# Chlordecone with proteasome or lysosome inhibition in differentiated human HepaRG cells

Differentiated HepaRG cells, a human liver progenitor line that forms hepatocyte-like cells, were exposed for 24 h to the organochlorine insecticide chlordecone (kepone) or to its main liver metabolite chlordecol. To see which degradation route handles proteins affected by chlordecone, cells were also given the proteasome inhibitor MG132 or the vacuolar ATPase inhibitor bafilomycin A1, which blocks lysosomal degradation and autophagic flux, each alone or together with chlordecone. Two sets of DMSO vehicle controls are included.

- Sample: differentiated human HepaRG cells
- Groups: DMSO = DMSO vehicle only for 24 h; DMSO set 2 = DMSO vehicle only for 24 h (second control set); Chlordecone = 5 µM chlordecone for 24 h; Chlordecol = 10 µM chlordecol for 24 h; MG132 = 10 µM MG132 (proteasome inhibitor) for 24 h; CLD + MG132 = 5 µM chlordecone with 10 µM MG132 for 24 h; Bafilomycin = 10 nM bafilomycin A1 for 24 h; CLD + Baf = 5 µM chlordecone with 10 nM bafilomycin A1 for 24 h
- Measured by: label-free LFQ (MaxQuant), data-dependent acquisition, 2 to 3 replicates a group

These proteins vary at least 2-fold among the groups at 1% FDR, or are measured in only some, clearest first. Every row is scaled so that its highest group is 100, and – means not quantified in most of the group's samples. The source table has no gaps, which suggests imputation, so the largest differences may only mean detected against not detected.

| Gene | Protein name | DMSO | DMSO set 2 | Chlordecone | Chlordecol | MG132 | CLD + MG132 | Bafilomycin | CLD + Baf |
| --- | --- | --- | --- | --- | --- | --- | --- | --- | --- |
| HSPA1B/HSPA1A | Heat shock 70 kDa protein 1B | 16 | 16 | 16 | 16 | 83 | 100 | 15 | 15 |
| HSPB1 | Heat shock protein beta-1 | 24 | 23 | 25 | 22 | 87 | 100 | 23 | 26 |
| PLOD2 | Procollagen-lysine,2-oxoglutarate 5-dioxygenase 2 | 33 | 34 | 37 | 36 | 75 | 100 | 32 | 42 |
| HSPH1 | Heat shock protein 105 kDa | 27 | 21 | 21 | 19 | 89 | 100 | 27 | 27 |
| FTH1 | Ferritin heavy chain | 26 | 26 | 36 | 26 | 81 | 100 | 21 | 32 |
| SQSTM1 | Sequestosome-1 | 21 | 13 | 28 | 12 | 90 | 100 | 19 | 27 |
| HSP90AA1 | Heat shock protein HSP 90-alpha | 42 | 41 | 38 | 40 | 88 | 100 | 40 | 37 |
| SEPTIN7 | Septin-7 | 100 | 99 | 35 | 82 | 89 | 66 | 94 | 40 |
| ITGA5 | Integrin alpha-5 | 30 | 26 | 31 | 26 | 65 | 100 | 28 | 32 |
| AKAP12 | A-kinase anchor protein 12 | 33 | 23 | 27 | 28 | 79 | 100 | 21 | 32 |
| SEPTIN9 | Septin-9 | 100 | 100 | 41 | 90 | 100 | 68 | 100 | 44 |
| CACYBP | Calcyclin-binding protein | 36 | 35 | 47 | 42 | 94 | 100 | 47 | 46 |
| CD44 | CD44 antigen | 41 | 32 | 23 | 42 | 81 | 100 | 28 | 29 |
| GLUL | Glutamine synthetase | 86 | 89 | 83 | 84 | 51 | 48 | 100 | 79 |
| FTL | Ferritin light chain | 35 | 34 | 39 | 41 | 87 | 100 | 24 | 44 |
| CYP3A4/CYP3A7 | Cytochrome P450 3A4 | 100 | 94 | 66 | 78 | 62 | 46 | 90 | 62 |
| SCD | Stearoyl-CoA desaturase | 78 | 100 | 31 | 72 | 61 | 39 | 98 | 37 |
| ORM1 | Alpha-1-acid glycoprotein 1 | 87 | 96 | 100 | 95 | 60 | 45 | 91 | 93 |
| PLIN2 | Perilipin-2 | 75 | 68 | 44 | 73 | 100 | 95 | 63 | 50 |
| CYP51A1 | Lanosterol 14-alpha demethylase | 38 | 53 | 100 | 61 | 44 | 79 | 44 | 94 |
| CYP27A1 | Sterol 26-hydroxylase, mitochondrial | 77 | 90 | 100 | 87 | 48 | 17 | 39 | 20 |
| CTSL | Procathepsin L | 53 | 46 | 50 | 55 | 95 | 100 | 54 | 55 |
| SARNP | SAP domain-containing ribonucleoprotein | 89 | 79 | 99 | 100 | 97 | 20 | 90 | 97 |
| DNAJB1 | DnaJ homolog subfamily B member 1 | 38 | 35 | 42 | 39 | 90 | 100 | 39 | 43 |
| BAG3 | BAG family molecular chaperone regulator 3 | 54 | 50 | 54 | 26 | 84 | 100 | 59 | 51 |
| SERPINH1 | Serpin H1 | 51 | 46 | 53 | 49 | 85 | 100 | 46 | 57 |
| CYP2C8 | Cytochrome P450 2C8 | 79 | 92 | 100 | 74 | 48 | 46 | 76 | 96 |
| HSD17B6 | 17-beta-hydroxysteroid dehydrogenase type 6 | 91 | 100 | 81 | 88 | 65 | 46 | 85 | 77 |
| CTTN | Src substrate cortactin | 54 | 54 | 46 | 43 | 77 | 100 | 63 | 59 |
| HSPB8 | Heat shock protein beta-8 | 49 | 56 | 67 | 55 | 97 | 100 | 63 | 64 |
| PEG10 | Retrotransposon-derived protein PEG10 | 71 | 82 | 77 | 75 | 49 | 37 | 79 | 100 |
| FKBP4 | Peptidyl-prolyl cis-trans isomerase FKBP4 | 65 | 56 | 49 | 67 | 85 | 100 | 56 | 52 |
| VIL1 | Villin-1 | 93 | 90 | 100 | 96 | 63 | 50 | 98 | 99 |
| SLC27A3 | Long-chain fatty acid transport protein 3 | 86 | 93 | 100 | 91 | 45 | 44 | 85 | 91 |
| KYNU | Kynureninase | 53 | 56 | 44 | 61 | 75 | 100 | 48 | 48 |
| PEX19 | Peroxisomal biogenesis factor 19 | 72 | 68 | 64 | 74 | 54 | 50 | 100 | 72 |

Heat shock proteins (HSPA1A/B, HSPB1, HSPH1, DNAJB1, BAG3) and sequestosome-1 peak in the two MG132 groups, the usual response to proteotoxic stress when the proteasome is blocked. Septin-7 and septin-9 are lowest with chlordecone alone or with bafilomycin, but stay higher when chlordecone is combined with MG132, which points to proteasome-dependent loss of septins. Several hepatocyte enzymes, such as CYP3A4 and CYP27A1, are lower in the MG132 groups.